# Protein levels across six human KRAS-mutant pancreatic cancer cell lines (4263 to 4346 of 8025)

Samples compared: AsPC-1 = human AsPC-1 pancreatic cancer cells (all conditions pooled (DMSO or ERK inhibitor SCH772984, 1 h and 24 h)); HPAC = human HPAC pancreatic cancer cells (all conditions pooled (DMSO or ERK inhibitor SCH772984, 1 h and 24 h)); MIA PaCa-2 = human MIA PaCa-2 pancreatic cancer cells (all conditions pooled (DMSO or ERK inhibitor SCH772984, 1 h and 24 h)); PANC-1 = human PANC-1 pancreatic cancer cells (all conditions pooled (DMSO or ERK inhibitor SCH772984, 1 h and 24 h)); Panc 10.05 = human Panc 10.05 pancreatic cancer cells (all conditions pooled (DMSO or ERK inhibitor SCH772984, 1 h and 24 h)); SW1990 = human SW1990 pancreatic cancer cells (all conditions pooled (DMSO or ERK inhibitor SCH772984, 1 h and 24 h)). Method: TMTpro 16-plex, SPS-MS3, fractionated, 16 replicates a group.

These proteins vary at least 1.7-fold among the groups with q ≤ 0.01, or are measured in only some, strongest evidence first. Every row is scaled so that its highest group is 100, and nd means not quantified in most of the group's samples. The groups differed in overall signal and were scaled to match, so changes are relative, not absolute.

* TJP3 (Tight junction protein ZO-3): AsPC-1 = 100, HPAC = 39, MIA PaCa-2 = nd, PANC-1 = nd, Panc 10.05 = 99, SW1990 = 18
* RAB28 (Ras-related protein Rab-28): AsPC-1 = 74, HPAC = 19, MIA PaCa-2 = 100, PANC-1 = 58, Panc 10.05 = 77, SW1990 = 21
* PDZD8 (PDZ domain-containing protein 8): AsPC-1 = 80, HPAC = 100, MIA PaCa-2 = nd, PANC-1 = 66, Panc 10.05 = 17, SW1990 = nd
* MAN1A2 (Mannosyl-oligosaccharide 1,2-alpha-mannosidase IB): AsPC-1 = 37, HPAC = 60, MIA PaCa-2 = 44, PANC-1 = 100, Panc 10.05 = 55, SW1990 = 19
* GRIPAP1 (GRIP1-associated protein 1): AsPC-1 = 19, HPAC = 100, MIA PaCa-2 = 33, PANC-1 = 62, Panc 10.05 = 22, SW1990 = 32
* CHTF18 (Chromosome transmission fidelity protein 18 homolog): AsPC-1 = 96, HPAC = 51, MIA PaCa-2 = 35, PANC-1 = 19, Panc 10.05 = 100, SW1990 = 47
* ATP1B3 (Sodium/potassium-transporting ATPase subunit beta-3): AsPC-1 = 47, HPAC = 100, MIA PaCa-2 = 40, PANC-1 = 19, Panc 10.05 = 28, SW1990 = 62
* LSM8 (U6 snRNA-associated Sm-like protein LSm8): AsPC-1 = 50, HPAC = 95, MIA PaCa-2 = 19, PANC-1 = 73, Panc 10.05 = 45, SW1990 = 100
* ACSL3 (Fatty acid CoA ligase Acsl3): AsPC-1 = 73, HPAC = 100, MIA PaCa-2 = 36, PANC-1 = 19, Panc 10.05 = 30, SW1990 = 79
* TCTN3 (Tectonic-3): AsPC-1 = nd, HPAC = 94, MIA PaCa-2 = 90, PANC-1 = 100, Panc 10.05 = nd, SW1990 = 19
* HGSNAT (Heparan-alpha-glucosaminide N-acetyltransferase): AsPC-1 = nd, HPAC = 14, MIA PaCa-2 = 100, PANC-1 = nd, Panc 10.05 = nd, SW1990 = nd
* TOE1 (Target of EGR1 protein 1): AsPC-1 = 80, HPAC = 100, MIA PaCa-2 = 51, PANC-1 = 80, Panc 10.05 = 97, SW1990 = 19
* FAM114A1 (Protein NOXP20): AsPC-1 = 100, HPAC = 48, MIA PaCa-2 = 19, PANC-1 = 29, Panc 10.05 = 23, SW1990 = 22
* PREX1 (Phosphatidylinositol 3,4,5-trisphosphate-dependent Rac exchanger 1 protein): AsPC-1 = nd, HPAC = nd, MIA PaCa-2 = nd, PANC-1 = 15, Panc 10.05 = nd, SW1990 = 100
* RAB5IF (GEL complex subunit OPTI): AsPC-1 = 19, HPAC = nd, MIA PaCa-2 = nd, PANC-1 = 75, Panc 10.05 = nd, SW1990 = 100
* DMAC2 (Distal membrane-arm assembly complex protein 2): AsPC-1 = 22, HPAC = 64, MIA PaCa-2 = 65, PANC-1 = 25, Panc 10.05 = 100, SW1990 = 19
* MGRN1 (E3 ubiquitin-protein ligase MGRN1): AsPC-1 = 51, HPAC = 59, MIA PaCa-2 = 19, PANC-1 = 23, Panc 10.05 = nd, SW1990 = 100
* ARVCF (Splicing regulator ARVCF): AsPC-1 = 19, HPAC = 19, MIA PaCa-2 = nd, PANC-1 = nd, Panc 10.05 = nd, SW1990 = 100
* PITPNA (Phosphatidylinositol transfer protein alpha isoform): AsPC-1 = 100, HPAC = 66, MIA PaCa-2 = 47, PANC-1 = 93, Panc 10.05 = 19, SW1990 = 82
* ANAPC7 (Anaphase-promoting complex subunit 7): AsPC-1 = 21, HPAC = 28, MIA PaCa-2 = 46, PANC-1 = 77, Panc 10.05 = 100, SW1990 = 19
* SLC52A2 (Solute carrier family 52, riboflavin transporter, member 2): AsPC-1 = 100, HPAC = 41, MIA PaCa-2 = 19, PANC-1 = 71, Panc 10.05 = 35, SW1990 = 59
* SPINDOC (Spindlin interactor and repressor of chromatin-binding protein): AsPC-1 = 19, HPAC = 62, MIA PaCa-2 = 40, PANC-1 = 100, Panc 10.05 = nd, SW1990 = 77
* ACAA2 (3-ketoacyl-CoA thiolase, mitochondrial): AsPC-1 = 56, HPAC = 62, MIA PaCa-2 = 100, PANC-1 = 20, Panc 10.05 = nd, SW1990 = 19
* UBE4B (Ubiquitin conjugation factor E4 B): AsPC-1 = 100, HPAC = 91, MIA PaCa-2 = 69, PANC-1 = 75, Panc 10.05 = 64, SW1990 = 19
* REPIN1 (DNA-binding protein REPIN1): AsPC-1 = 19, HPAC = 96, MIA PaCa-2 = 37, PANC-1 = 88, Panc 10.05 = 100, SW1990 = 30
* DCUN1D5 (DCN1-like protein 5): AsPC-1 = 48, HPAC = 71, MIA PaCa-2 = 72, PANC-1 = 100, Panc 10.05 = 19, SW1990 = 86
* NDUFAF1 (Complex I intermediate-associated protein 30, mitochondrial): AsPC-1 = 43, HPAC = 19, MIA PaCa-2 = 69, PANC-1 = 77, Panc 10.05 = 100, SW1990 = 31
* ECI1 (Enoyl-CoA delta isomerase 1, mitochondrial): AsPC-1 = 100, HPAC = 45, MIA PaCa-2 = 22, PANC-1 = 33, Panc 10.05 = 19, SW1990 = 28
* RASAL2 (Ras GTPase-activating protein nGAP): AsPC-1 = 19, HPAC = 43, MIA PaCa-2 = 38, PANC-1 = 53, Panc 10.05 = 86, SW1990 = 100
* C11orf54 (Ester hydrolase C11orf54): AsPC-1 = 63, HPAC = 54, MIA PaCa-2 = 19, PANC-1 = 76, Panc 10.05 = 100, SW1990 = 77
* TAF10 (Transcription initiation factor TFIID subunit 10): AsPC-1 = 75, HPAC = 19, MIA PaCa-2 = 91, PANC-1 = 100, Panc 10.05 = 54, SW1990 = 85
* COA3 (Cytochrome c oxidase assembly factor 3 homolog, mitochondrial): AsPC-1 = 100, HPAC = 56, MIA PaCa-2 = 23, PANC-1 = 58, Panc 10.05 = 19, SW1990 = 86
* GBA2 (Non-lysosomal glucosylceramidase): AsPC-1 = 100, HPAC = 19, MIA PaCa-2 = nd, PANC-1 = 41, Panc 10.05 = 21, SW1990 = 51
* RAPGEF6 (Rap guanine nucleotide exchange factor 6): AsPC-1 = 62, HPAC = 44, MIA PaCa-2 = 64, PANC-1 = 51, Panc 10.05 = 100, SW1990 = 19
* GSTO1 (Glutathione S-transferase omega-1): AsPC-1 = 30, HPAC = 19, MIA PaCa-2 = 28, PANC-1 = 32, Panc 10.05 = 100, SW1990 = 29
* ETNK1 (Ethanolamine kinase 1): AsPC-1 = 43, HPAC = 29, MIA PaCa-2 = 69, PANC-1 = 19, Panc 10.05 = 100, SW1990 = 39
* NTPCR (Cancer-related nucleoside-triphosphatase): AsPC-1 = 75, HPAC = 24, MIA PaCa-2 = 100, PANC-1 = 95, Panc 10.05 = 51, SW1990 = 19
* IWS1 (Protein IWS1 homolog): AsPC-1 = 93, HPAC = 48, MIA PaCa-2 = 19, PANC-1 = 23, Panc 10.05 = 100, SW1990 = 63
* CUL9 (Cullin-9): AsPC-1 = nd, HPAC = nd, MIA PaCa-2 = 100, PANC-1 = 19, Panc 10.05 = nd, SW1990 = 22
* NDEL1 (Nuclear distribution protein nudE-like 1): AsPC-1 = nd, HPAC = nd, MIA PaCa-2 = 52, PANC-1 = 100, Panc 10.05 = nd, SW1990 = 19
* WIZ (Protein Wiz): AsPC-1 = 19, HPAC = 62, MIA PaCa-2 = 100, PANC-1 = 30, Panc 10.05 = 48, SW1990 = 19
* CPSF1 (Cleavage and polyadenylation specificity factor subunit 1): AsPC-1 = 33, HPAC = 29, MIA PaCa-2 = 20, PANC-1 = 22, Panc 10.05 = 100, SW1990 = 19
* DUS2 (tRNA-dihydrouridine(20) synthase [NAD(P)+]-like): AsPC-1 = 19, HPAC = 36, MIA PaCa-2 = 100, PANC-1 = 55, Panc 10.05 = 94, SW1990 = 78
* PHF19 (PHD finger protein 19): AsPC-1 = 19, HPAC = 30, MIA PaCa-2 = 100, PANC-1 = 19, Panc 10.05 = 15, SW1990 = 36
* RMND1 (Required for meiotic nuclear division protein 1 homolog): AsPC-1 = 100, HPAC = 19, MIA PaCa-2 = 59, PANC-1 = 55, Panc 10.05 = 52, SW1990 = 44
* SSBP4 (Single-stranded DNA-binding protein 4): AsPC-1 = 20, HPAC = 19, MIA PaCa-2 = 100, PANC-1 = 66, Panc 10.05 = nd, SW1990 = 21
* MICU2 (Calcium uptake protein 2, mitochondrial): AsPC-1 = 90, HPAC = 100, MIA PaCa-2 = 59, PANC-1 = 38, Panc 10.05 = 29, SW1990 = 19
* RECQL5 (ATP-dependent DNA helicase Q5): AsPC-1 = 99, HPAC = 19, MIA PaCa-2 = 100, PANC-1 = 25, Panc 10.05 = 81, SW1990 = 55
* SHC1 (SHC-transforming protein 1): AsPC-1 = 56, HPAC = 19, MIA PaCa-2 = 35, PANC-1 = 69, Panc 10.05 = 100, SW1990 = 43
* POLR3E (DNA-directed RNA polymerase III subunit RPC5): AsPC-1 = 85, HPAC = 19, MIA PaCa-2 = 32, PANC-1 = 94, Panc 10.05 = 75, SW1990 = 100
* TTC21B (Tetratricopeptide repeat protein 21B): AsPC-1 = 68, HPAC = nd, MIA PaCa-2 = 100, PANC-1 = 19, Panc 10.05 = nd, SW1990 = nd
* CUEDC2 (CUE domain-containing protein 2): AsPC-1 = nd, HPAC = 42, MIA PaCa-2 = 57, PANC-1 = 100, Panc 10.05 = 26, SW1990 = 19
* FNBP1L (Formin-binding protein 1-like): AsPC-1 = 32, HPAC = 25, MIA PaCa-2 = 43, PANC-1 = 100, Panc 10.05 = 19, SW1990 = 19
* CLTA (Clathrin light chain A): AsPC-1 = 31, HPAC = 39, MIA PaCa-2 = 28, PANC-1 = 30, Panc 10.05 = 100, SW1990 = 19
* PJA2 (E3 ubiquitin-protein ligase Praja-2): AsPC-1 = 100, HPAC = 75, MIA PaCa-2 = 93, PANC-1 = 49, Panc 10.05 = 19, SW1990 = 27
* LYPLAL1 (Lysophospholipase-like protein 1): AsPC-1 = 35, HPAC = 80, MIA PaCa-2 = 45, PANC-1 = 89, Panc 10.05 = 100, SW1990 = 19
* ACYP2 (Acylphosphatase-2): AsPC-1 = 30, HPAC = nd, MIA PaCa-2 = 50, PANC-1 = 100, Panc 10.05 = 30, SW1990 = 19
* VPS51 (Vacuolar protein sorting-associated protein 51 homolog): AsPC-1 = 61, HPAC = 39, MIA PaCa-2 = 19, PANC-1 = 42, Panc 10.05 = 100, SW1990 = 54
* SH2B1 (SH2B adapter protein 1): AsPC-1 = 68, HPAC = nd, MIA PaCa-2 = 100, PANC-1 = 57, Panc 10.05 = 25, SW1990 = 19
* PAWR (PRKC apoptosis WT1 regulator protein): AsPC-1 = 32, HPAC = 63, MIA PaCa-2 = 100, PANC-1 = 45, Panc 10.05 = 19, SW1990 = 100
* NT5C (5'(3')-deoxyribonucleotidase, cytosolic type): AsPC-1 = 100, HPAC = 41, MIA PaCa-2 = 21, PANC-1 = 33, Panc 10.05 = 19, SW1990 = 55
* BABAM1 (BRISC and BRCA1-A complex member 1): AsPC-1 = 100, HPAC = 19, MIA PaCa-2 = 54, PANC-1 = 47, Panc 10.05 = 69, SW1990 = 54
* PRKCSH (Glucosidase 2 subunit beta): AsPC-1 = 38, HPAC = 27, MIA PaCa-2 = 25, PANC-1 = 22, Panc 10.05 = 19, SW1990 = 100
* YARS2 (Tyrosine--tRNA ligase, mitochondrial): AsPC-1 = 19, HPAC = 37, MIA PaCa-2 = 100, PANC-1 = 35, Panc 10.05 = 36, SW1990 = 25
* EML3 (Echinoderm microtubule-associated protein-like 3): AsPC-1 = 100, HPAC = 52, MIA PaCa-2 = 19, PANC-1 = 37, Panc 10.05 = 30, SW1990 = 42
* LIG3 (DNA ligase 3): AsPC-1 = 19, HPAC = 37, MIA PaCa-2 = 100, PANC-1 = 90, Panc 10.05 = 37, SW1990 = 72
* KIFC1 (Kinesin-like protein KIFC1): AsPC-1 = 18, HPAC = 53, MIA PaCa-2 = 41, PANC-1 = 100, Panc 10.05 = 61, SW1990 = 70
* SPTLC2 (Serine palmitoyltransferase 2): AsPC-1 = 86, HPAC = 95, MIA PaCa-2 = 30, PANC-1 = 19, Panc 10.05 = 70, SW1990 = 100
* H2AZ2/H2AZ1 (Histone H2A.V): AsPC-1 = 66, HPAC = 39, MIA PaCa-2 = 93, PANC-1 = 66, Panc 10.05 = 100, SW1990 = 19
* KDELR3 (ER lumen protein-retaining receptor 3): AsPC-1 = 100, HPAC = 21, MIA PaCa-2 = nd, PANC-1 = nd, Panc 10.05 = nd, SW1990 = 12
* DNAJA3 (DnaJ homolog subfamily A member 3, mitochondrial): AsPC-1 = 100, HPAC = 19, MIA PaCa-2 = 27, PANC-1 = 45, Panc 10.05 = 31, SW1990 = 89
* USP32 (Ubiquitin carboxyl-terminal hydrolase 32): AsPC-1 = 19, HPAC = 48, MIA PaCa-2 = 100, PANC-1 = 53, Panc 10.05 = 63, SW1990 = 70
* AATF (Protein AATF): AsPC-1 = 64, HPAC = 33, MIA PaCa-2 = 100, PANC-1 = 69, Panc 10.05 = 19, SW1990 = 64
* PSME3 (Proteasome activator complex subunit 3): AsPC-1 = 65, HPAC = 88, MIA PaCa-2 = 31, PANC-1 = 21, Panc 10.05 = 100, SW1990 = 19
* FLOT2 (Flotillin-2): AsPC-1 = 19, HPAC = 72, MIA PaCa-2 = 100, PANC-1 = 39, Panc 10.05 = 20, SW1990 = 58
* GOLGA1 (Golgin subfamily A member 1): AsPC-1 = 73, HPAC = 19, MIA PaCa-2 = 73, PANC-1 = 34, Panc 10.05 = 100, SW1990 = 25
* MUS81 (Structure-specific endonuclease subunit MUS81): AsPC-1 = 19, HPAC = 38, MIA PaCa-2 = 32, PANC-1 = 100, Panc 10.05 = 96, SW1990 = 24
* APPL1 (DCC-interacting protein 13-alpha): AsPC-1 = 19, HPAC = 77, MIA PaCa-2 = 82, PANC-1 = 100, Panc 10.05 = 69, SW1990 = 23
* TMEM179B (Transmembrane protein 179B): AsPC-1 = 100, HPAC = 88, MIA PaCa-2 = 19, PANC-1 = 86, Panc 10.05 = 41, SW1990 = 77
* DDX41 (Probable ATP-dependent RNA helicase DDX41): AsPC-1 = 38, HPAC = 25, MIA PaCa-2 = 100, PANC-1 = 79, Panc 10.05 = 26, SW1990 = 19
* DNASE2 (Deoxyribonuclease-2-alpha): AsPC-1 = 100, HPAC = 90, MIA PaCa-2 = 19, PANC-1 = 46, Panc 10.05 = 31, SW1990 = 50
* MFF (Mitochondrial fission factor): AsPC-1 = 86, HPAC = 19, MIA PaCa-2 = 60, PANC-1 = 75, Panc 10.05 = 20, SW1990 = 100
* ECHDC3 (Enoyl-CoA hydratase domain-containing protein 3, mitochondrial): AsPC-1 = 19, HPAC = nd, MIA PaCa-2 = nd, PANC-1 = 100, Panc 10.05 = 38, SW1990 = nd
* ZNF84 (Zinc finger protein 84): AsPC-1 = nd, HPAC = 100, MIA PaCa-2 = 19, PANC-1 = nd, Panc 10.05 = nd, SW1990 = 37